**Thalassolituus oleivorans MIL-1 proteome during growth on Tween 80, n-tetradecane or n-octacosane (1 to 169 of 338)**

Thalassolituus oleivorans is a marine gammaproteobacterium that grows almost only on aliphatic hydrocarbons and blooms after oil spills. Cultures were grown at 16°C in ONR7a mineral medium with a single carbon source and harvested in early exponential phase after four days. The carbon sources were the medium-chain alkane n-tetradecane (C14), the long-chain alkane n-octacosane (C28), or Tween 80, a non-hydrocarbon control: a polysorbate esterified with oleic acid that this strain can also use. Bacteria usually attack alkanes either at the chain end, through alkane 1-monooxygenase, ferredoxin and reductase, or at an internal carbon, where the alcohol formed is oxidized to a ketone that a Baeyer-Villiger monooxygenase converts to an ester and an esterase then cleaves.

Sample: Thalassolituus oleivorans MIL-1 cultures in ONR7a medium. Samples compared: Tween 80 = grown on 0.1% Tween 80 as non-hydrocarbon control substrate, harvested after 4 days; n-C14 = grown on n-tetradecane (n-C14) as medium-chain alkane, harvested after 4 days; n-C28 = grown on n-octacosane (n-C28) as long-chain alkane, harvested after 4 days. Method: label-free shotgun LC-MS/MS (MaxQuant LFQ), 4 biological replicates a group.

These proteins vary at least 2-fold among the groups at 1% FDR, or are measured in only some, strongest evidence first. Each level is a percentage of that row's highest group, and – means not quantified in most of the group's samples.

TOL_3187 (SSD domain-containing protein): Tween 80 = <1, n-C14 = <1, n-C28 = 100; TOL_1090 (Porin): Tween 80 = 1, n-C14 = 13, n-C28 = 100; TOL_3516 (Phage tail collar): Tween 80 = <1, n-C14 = 2, n-C28 = 100; TOL_1521 (Adenylosuccinate lyase): Tween 80 = 100, n-C14 = 2, n-C28 = <1; TOL_1105 (Putative sodium symporter protein): Tween 80 = 2, n-C14 = 10, n-C28 = 100; TOL_0365 (Protein kinase domain-containing protein): Tween 80 = 1, n-C14 = 18, n-C28 = 100; TOL_2508 (Probable methyl-accepting chemotaxis protein): Tween 80 = 6, n-C14 = 31, n-C28 = 100; TOL_2658 (Fatty acid desaturase): Tween 80 = –, n-C14 = 100, n-C28 = 3; TOL_1949 (Glutathione peroxidase): Tween 80 = 100, n-C14 = 18, n-C28 = 4; TOL_3515 (Phage tail collar): Tween 80 = 1, n-C14 = 2, n-C28 = 100; TOL_3514 (Microcystin dependent protein MdpB): Tween 80 = 2, n-C14 = 5, n-C28 = 100; thiC (Phosphomethylpyrimidine synthase): Tween 80 = 4, n-C14 = 100, n-C28 = 9; TOL_3188 (Porin domain-containing protein): Tween 80 = –, n-C14 = 2, n-C28 = 100; TOL_2314 (Phasin domain-containing protein): Tween 80 = 100, n-C14 = 6, n-C28 = 6; TOL_1963 (Aconitate hydratase): Tween 80 = 9, n-C14 = 6, n-C28 = 100; TOL_2371 (Oxidoreductase FAD/NAD(P)-binding subunit): Tween 80 = 7, n-C14 = 100, n-C28 = 3; TOL_1412 (NADH:flavin oxidoreductase, Old Yellow Enzyme family protein): Tween 80 = 100, n-C14 = 9, n-C28 = 17; TOL_3068 (Uncharacterized protein): Tween 80 = 5, n-C14 = 5, n-C28 = 100.
TOL_0877 (Enoyl-CoA hydratase): Tween 80 = 100, n-C14 = 6, n-C28 = 7; TOL_0709 (Flavin-binding family monooxygenase): Tween 80 = 6, n-C14 = 13, n-C28 = 100; TOL_2609 (Acyl-coenzyme A dehydrogenase): Tween 80 = 100, n-C14 = 11, n-C28 = 11; TOL_1625 (Long-chain fatty acid transport protein): Tween 80 = –, n-C14 = 7, n-C28 = 100; TOL_1476 (3-ketoacyl-ACP synthase I): Tween 80 = 13, n-C14 = 100, n-C28 = 11; TOL_2617 (Uncharacterized protein): Tween 80 = 8, n-C14 = 39, n-C28 = 100; TOL_0906 (Carboxylesterase): Tween 80 = –, n-C14 = 6, n-C28 = 100; TOL_2659 (Oxidoreductase FAD/NAD(P)-binding subunit): Tween 80 = –, n-C14 = 100, n-C28 = 5; TOL_2766 (PKHD-type hydroxylase TOL_2766): Tween 80 = 100, n-C14 = 65, n-C28 = 11; TOL_3547 (Poly-beta-hydroxyalkanoate depolymerase): Tween 80 = 100, n-C14 = 25, n-C28 = 7; TOL_1462 (PepSY-associated TM helix): Tween 80 = 16, n-C14 = 100, n-C28 = 13; TOL_0392 (TPS family secretin): Tween 80 = 15, n-C14 = 23, n-C28 = 100; TOL_0387 (Uncharacterized protein): Tween 80 = 16, n-C14 = 26, n-C28 = 100; TOL_1120 (Outer membrane protein beta-barrel domain-containing protein): Tween 80 = 9, n-C14 = 14, n-C28 = 100; TOL_2419 (Enoyl-CoA hydratase): Tween 80 = 100, n-C14 = 14, n-C28 = 15; TOL_2451 (Peptidase M48, Ste24p): Tween 80 = 10, n-C14 = 100, n-C28 = 75; acsA (Acetyl-coenzyme A synthetase): Tween 80 = 15, n-C14 = 27, n-C28 = 100; TOL_1647 (Malonyl CoA-acyl carrier protein transacylase): Tween 80 = 14, n-C14 = 100, n-C28 = 12.
TOL_1624 (Flagellar protein FilC): Tween 80 = 15, n-C14 = 21, n-C28 = 100; TOL_1028 (secretion protein HlyD family protein): Tween 80 = 100, n-C14 = 18, n-C28 = 65; TOL_0635 (ABC-type dipeptide transport system, periplasmic component): Tween 80 = 20, n-C14 = 20, n-C28 = 100; TOL_2150 (Transcriptional regulator, LysR family protein): Tween 80 = 15, n-C14 = 100, n-C28 = 25; TOL_0056 (Lipoprotein): Tween 80 = 13, n-C14 = 17, n-C28 = 100; TOL_1054 (Phospholipid/glycerol acyltransferase domain-containing protein): Tween 80 = 15, n-C14 = 100, n-C28 = 15; TOL_2760 (MotA/TolQ/ExbB proton channel family protein): Tween 80 = 9, n-C14 = 100, n-C28 = 19; TOL_3208 (Chemotaxis methyl-accepting receptor HlyB-like 4HB MCP domain-containing protein): Tween 80 = 19, n-C14 = 14, n-C28 = 100; TOL_3553 (Zinc resistance-associated protein): Tween 80 = 100, n-C14 = 11, n-C28 = 5; TOL_2765 (FMN-dependent alpha-hydroxy acid dehydrogenase): Tween 80 = 100, n-C14 = 91, n-C28 = 19; TOL_3274 (Aldehyde dehydrogenase): Tween 80 = 100, n-C14 = 13, n-C28 = 27; TOL_1125 (DUF5610 domain-containing protein): Tween 80 = 100, n-C14 = 37, n-C28 = 15; lpxD (UDP-3-O-acylglucosamine N-acyltransferase): Tween 80 = 17, n-C14 = 100, n-C28 = 20; TOL_0223 (Aldehyde dehydrogenase): Tween 80 = 17, n-C14 = 100, n-C28 = 12; ftsZ (Cell division protein FtsZ): Tween 80 = 12, n-C14 = 100, n-C28 = 58; TOL_1202 (Uncharacterized protein): Tween 80 = 9, n-C14 = 13, n-C28 = 100; TOL_1648 (FabG gene product): Tween 80 = 18, n-C14 = 100, n-C28 = 26; TOL_1847 (Enoyl-[acyl-carrier-protein] reductase): Tween 80 = 15, n-C14 = 100, n-C28 = 22.
TOL_1055 (Phosphate acetyltransferase): Tween 80 = 23, n-C14 = 100, n-C28 = 19; TOL_0388 (Hemolysin-coregulated protein): Tween 80 = 17, n-C14 = 22, n-C28 = 100; fadL (FadL family outer membrane protein): Tween 80 = 100, n-C14 = 9, n-C28 = 10; TOL_2614 (Type II secretory pathway, ATPase PulE/Tfp pilus assembly pathway, ATPase PilB): Tween 80 = 100, n-C14 = 11, n-C28 = 6; TOL_2092 (Uncharacterized protein): Tween 80 = 75, n-C14 = 100, n-C28 = 18; TOL_0987 (Oxidoreductase, FAD/FMN-binding superfamily): Tween 80 = 100, n-C14 = 23, n-C28 = 63; TOL_1693 (Aconitate hydratase): Tween 80 = 100, n-C14 = 15, n-C28 = 11; TOL_3015 (S-(hydroxymethyl)glutathione dehydrogenase): Tween 80 = 100, n-C14 = 28, n-C28 = 19; bioD (ATP-dependent dethiobiotin synthetase BioD): Tween 80 = 100, n-C14 = 33, n-C28 = 13; TOL_0634 (Bacterial virulence factor lipase N-terminal domain-containing protein): Tween 80 = 20, n-C14 = 18, n-C28 = 100; TOL_0372 (Type VI secretion-associated protein, ImpA family): Tween 80 = 17, n-C14 = 38, n-C28 = 100; TOL_1571 (Peptidase M14 domain-containing protein): Tween 80 = 36, n-C14 = 100, n-C28 = 15; TOL_2313 (Poly(3-hydroxyalkanoate) synthetase): Tween 80 = 100, n-C14 = 67, n-C28 = 23; dctQM5 (TRAP dicarboxylate transporter, inner membrane subunit QM): Tween 80 = 20, n-C14 = 49, n-C28 = 100; TOL_0306 (Methyl-accepting chemotaxis protein): Tween 80 = 17, n-C14 = 16, n-C28 = 100; TOL_3014 (Carboxyl esterase): Tween 80 = 100, n-C14 = 22, n-C28 = 17; TOL_2871 (PilY1 beta-propeller domain-containing protein): Tween 80 = 20, n-C14 = 25, n-C28 = 100; TOL_2668 (Glutathione S-transferase): Tween 80 = 38, n-C14 = 17, n-C28 = 100.
TOL_0221 (Glucose-methanol-choline oxidoreductase): Tween 80 = 26, n-C14 = 100, n-C28 = 98; TOL_1465 (Uncharacterized protein): Tween 80 = 17, n-C14 = 20, n-C28 = 100; TOL_1464 (FpvA2 gene product): Tween 80 = 85, n-C14 = 100, n-C28 = 27; TOL_1305 (Diguanylate cyclase): Tween 80 = 15, n-C14 = 25, n-C28 = 100; TOL_1637 (Probable aconitate hydratase): Tween 80 = 26, n-C14 = 23, n-C28 = 100; TOL_1623 (Predicted double-glycine peptidase): Tween 80 = –, n-C14 = 15, n-C28 = 100; TOL_0685 (HTH luxR-type domain-containing protein): Tween 80 = 84, n-C14 = 100, n-C28 = 24; TOL_3240 (Type 4 fimbrial biogenesis protein PilO): Tween 80 = 17, n-C14 = 30, n-C28 = 100; TOL_1348 (Outer membrane lipoprotein Slp): Tween 80 = 100, n-C14 = 16, n-C28 = –; TOL_1973 (Short-chain dehydrogenase/reductase SDR): Tween 80 = 22, n-C14 = 23, n-C28 = 100; TOL_0605 (Peptidyl-tRNA hydrolase domain protein): Tween 80 = 17, n-C14 = 100, n-C28 = –; thiG (Thiazole synthase): Tween 80 = 82, n-C14 = 100, n-C28 = 24; TOL_2365 (Methyl-accepting chemotaxis protein): Tween 80 = 36, n-C14 = 21, n-C28 = 100; TOL_1356 (Uncharacterized protein): Tween 80 = 100, n-C14 = 48, n-C28 = 16; TOL_1990 (Beta-ketoacyl synthase, C-terminal domain protein): Tween 80 = 31, n-C14 = 100, n-C28 = 10; TOL_0636 (Outer membrane lipoprotein-sorting protein): Tween 80 = 30, n-C14 = 38, n-C28 = 100; TOL_0377 (Type VI secretion protein, VC_A0110 family): Tween 80 = 25, n-C14 = 39, n-C28 = 100; TOL_3305 (Alcohol dehydrogenase GroES-like domain family): Tween 80 = 100, n-C14 = 24, n-C28 = 48.
TOL_1357 (CusB-like beta-barrel domain-containing protein): Tween 80 = 100, n-C14 = 63, n-C28 = 26; TOL_0633 (Acetyl-CoA acetyltransferase): Tween 80 = 100, n-C14 = 90, n-C28 = 29; TOL_0708 (Methyl-accepting chemotaxis protein): Tween 80 = 44, n-C14 = 27, n-C28 = 100; TOL_3477 (TonB-dependent receptor): Tween 80 = 100, n-C14 = 62, n-C28 = 16; TOL_2331 (Methyl-accepting chemotaxis protein): Tween 80 = 32, n-C14 = 24, n-C28 = 100; dctP2 (TRAP dicarboxylate transporter, periplasmic subunit P): Tween 80 = 24, n-C14 = 36, n-C28 = 100; TOL_1551 (Aryl-alcohol dehydrogenase-like oxidoreductase): Tween 80 = 100, n-C14 = 29, n-C28 = 31; TOL_1622 (DUF6160 domain-containing protein): Tween 80 = –, n-C14 = 22, n-C28 = 100; TOL_2763 (TonB C-terminal domain-containing protein): Tween 80 = 100, n-C14 = 92, n-C28 = 24; msrA (Peptide methionine sulfoxide reductase MsrA): Tween 80 = 100, n-C14 = 18, n-C28 = 12; TOL_0222 (Twin-arginine translocation pathway signal): Tween 80 = 25, n-C14 = 77, n-C28 = 100; TOL_0897 (Putative lipoprotein): Tween 80 = 14, n-C14 = 34, n-C28 = 100; TOL_2349 (SufD gene product): Tween 80 = 86, n-C14 = 100, n-C28 = 33; TOL_0751 (Methyl-accepting chemotaxis protein): Tween 80 = 26, n-C14 = 29, n-C28 = 100; TOL_1156 (NarX-like N-terminal domain-containing protein): Tween 80 = 26, n-C14 = 35, n-C28 = 100; TOL_2948 (Probable chemotaxis transducer): Tween 80 = 30, n-C14 = 33, n-C28 = 100; TOL_1141 (Outer membrane lipoprotein-sorting protein): Tween 80 = 34, n-C14 = 97, n-C28 = 100; fabZ (3-hydroxyacyl-[acyl-carrier-protein] dehydratase FabZ): Tween 80 = 31, n-C14 = 100, n-C28 = 29.
TOL_0997 (HDOD domain-containing protein): Tween 80 = 27, n-C14 = 94, n-C28 = 100; ilvA (L-threonine dehydratase): Tween 80 = 36, n-C14 = 100, n-C28 = 30; lpxA (Acyl-[acyl-carrier-protein]--UDP-N-acetylglucosamine O-acyltransferase): Tween 80 = 35, n-C14 = 100, n-C28 = 26; TOL_2000 (Cytochrome c oxidase, cbb3-type, subunit II): Tween 80 = 29, n-C14 = 66, n-C28 = 100; TOL_1101 (DUF3034 family protein): Tween 80 = 45, n-C14 = 26, n-C28 = 100; TOL_0244 (TonB-dependent receptor, plug): Tween 80 = 27, n-C14 = 27, n-C28 = 100; TOL_2038 (Acyl-CoA synthase): Tween 80 = 100, n-C14 = 25, n-C28 = 24; lpxB (Lipid-A-disaccharide synthase): Tween 80 = 38, n-C14 = 100, n-C28 = 28; TOL_3232 (VWFA domain-containing protein): Tween 80 = 30, n-C14 = 56, n-C28 = 100; coq7 (2-nonaprenyl-3-methyl-6-methoxy-1,4-benzoquinol hydroxylase): Tween 80 = 100, n-C14 = 30, n-C28 = 70; TOL_3155 (Putative short-chain dehydrogenase): Tween 80 = 22, n-C14 = 32, n-C28 = 100; recA (Protein RecA): Tween 80 = 51, n-C14 = 100, n-C28 = 31; TOL_1947 (Uncharacterized protein): Tween 80 = 16, n-C14 = 23, n-C28 = 100; TOL_0370 (Type VI secretion protein IcmF): Tween 80 = 24, n-C14 = 33, n-C28 = 100; prpB (2-methylisocitrate lyase): Tween 80 = 35, n-C14 = 29, n-C28 = 100; TOL_2481 (Purine-binding chemotaxis protein CheW): Tween 80 = 41, n-C14 = 25, n-C28 = 100; TOL_0946 (Transcriptional Regulator, BadM/Rrf2 family protein): Tween 80 = 54, n-C14 = 100, n-C28 = 26; TOL_1169 (12-oxophytodienoate reductase): Tween 80 = 100, n-C14 = 37, n-C28 = 32.
TOL_2348 (Cysteine desulfurase activator ATPase): Tween 80 = 100, n-C14 = 91, n-C28 = 33; TOL_1269 (Uncharacterized protein): Tween 80 = –, n-C14 = 25, n-C28 = 100; TOL_2764 (TonB-dependent receptor): Tween 80 = 80, n-C14 = 100, n-C28 = 37; TOL_3176 (2-oxoglutarate carboxylase small subunit): Tween 80 = 43, n-C14 = 100, n-C28 = 35; TOL_2467 (Uncharacterized protein): Tween 80 = 42, n-C14 = 28, n-C28 = 100; TOL_1767 (Electron transfer flavoprotein-ubiquinone oxidoreductase): Tween 80 = 42, n-C14 = 37, n-C28 = 100; TOL_0646 (Ribosomal subunit interface protein): Tween 80 = 23, n-C14 = 100, n-C28 = 88; TOL_0957 (Acyl-CoA dehydrogenase): Tween 80 = 100, n-C14 = 22, n-C28 = 34; TOL_0918 (Alginate biosynthesis negative regulator, serine protease AlgY): Tween 80 = 100, n-C14 = 58, n-C28 = 37; TOL_0367 (Uncharacterized protein): Tween 80 = 30, n-C14 = 31, n-C28 = 100; bioB (Biotin synthase): Tween 80 = –, n-C14 = 100, n-C28 = 19; TOL_2439 (Zinc metalloprotease): Tween 80 = 100, n-C14 = 73, n-C28 = 29; TOL_2347 (FeS assembly protein SufB): Tween 80 = 81, n-C14 = 100, n-C28 = 36; TOL_1027 (AcrB gene product): Tween 80 = 100, n-C14 = 31, n-C28 = 74; TOL_2213 (Putative sulfotransferase protein): Tween 80 = 29, n-C14 = 100, n-C28 = 36; TOL_2002 (Cbb3-type cytochrome c oxidase subunit): Tween 80 = 36, n-C14 = 76, n-C28 = 100; TOL_0368 (Type VI secretion protein): Tween 80 = 33, n-C14 = 42, n-C28 = 100; TOL_1174 (Mobilization protein MobD): Tween 80 = 100, n-C14 = 94, n-C28 = 34.
TOL_1239 (3-ketoacyl-(Acyl-carrier-protein) reductase): Tween 80 = 39, n-C14 = 45, n-C28 = 100; TOL_0043 (Acyl-CoA dehydrogenase): Tween 80 = 100, n-C14 = 21, n-C28 = 30; htpX (Protease HtpX): Tween 80 = 100, n-C14 = 21, n-C28 = 25; TOL_0149 (Outer membrane protein (Porin)): Tween 80 = 35, n-C14 = 43, n-C28 = 100; TOL_2350 (Cysteine desulfurase): Tween 80 = 97, n-C14 = 100, n-C28 = 36; TOL_0544 (Iron permease FTR1/Cytochrome c domain protein): Tween 80 = 81, n-C14 = 100, n-C28 = 39; TOL_0763 (Methyl-accepting chemotaxis protein): Tween 80 = 25, n-C14 = 44, n-C28 = 100; TOL_3175 (Pyruvate or oxaloacetate carboxylase decarboxylase subunit): Tween 80 = 41, n-C14 = 100, n-C28 = 44; TOL_0366 (FHA domain-containing protein): Tween 80 = 30, n-C14 = 53, n-C28 = 100; TOL_1006 (Ferrous iron transport protein B): Tween 80 = 99, n-C14 = 100, n-C28 = 42; TOL_3174 (Carbonic anhydrase): Tween 80 = 60, n-C14 = 100, n-C28 = 34; TOL_0612 (Superoxide dismutase): Tween 80 = 46, n-C14 = 31, n-C28 = 100; TOL_1685 (Superoxide dismutase): Tween 80 = 27, n-C14 = 33, n-C28 = 100; TOL_2727 (3-oxoacyl-(Acyl-carrier-protein) synthase III): Tween 80 = 96, n-C14 = 100, n-C28 = 38; TOL_3362 (CBS domain-containing protein): Tween 80 = 59, n-C14 = 31, n-C28 = 100; TOL_2035 (Outer membrane protein W): Tween 80 = 100, n-C14 = –, n-C28 = 23; TOL_1316 (Uncharacterized protein): Tween 80 = 28, n-C14 = 45, n-C28 = 100; TOL_0618 (DUF2846 domain-containing protein): Tween 80 = –, n-C14 = 27, n-C28 = 100.
TOL_2030 (diguanylate cyclase): Tween 80 = 100, n-C14 = 35, n-C28 = 23; tpx (Probable thiol peroxidase): Tween 80 = 100, n-C14 = 36, n-C28 = 33; TOL_2815 (Cyclopropane-fatty-acyl-phospholipid synthase): Tween 80 = 100, n-C14 = 79, n-C28 = 31; bioF (8-amino-7-oxononanoate synthase): Tween 80 = 100, n-C14 = 93, n-C28 = 19; nusB (N utilization substance protein B homolog): Tween 80 = 100, n-C14 = 33, n-C28 = 52; TOL_1167 (Probable signal peptide protein): Tween 80 = 97, n-C14 = 100, n-C28 = 24; TOL_1795 (ATP-binding protease component ClpA): Tween 80 = 39, n-C14 = 100, n-C28 = 82.

Several proteins that peak on octacosane fit uptake and subterminal oxidation of long alkanes: the FadL-family long-chain fatty acid transporter TOL_1625 and the carboxylesterase TOL_0906 were not detected on Tween 80, and the flavin-binding monooxygenase TOL_0709 is a Baeyer-Villiger-type enzyme. Growth on Tween 80 favours beta-oxidation enzymes (enoyl-CoA hydratase, acyl-CoA dehydrogenase) and polyhydroxyalkanoate-related proteins (phasin, PHB depolymerase), consistent with using its oleate. On tetradecane, two fatty acid desaturases and FAD/NAD(P)-binding oxidoreductases are highest, and both desaturases were not detected on Tween 80.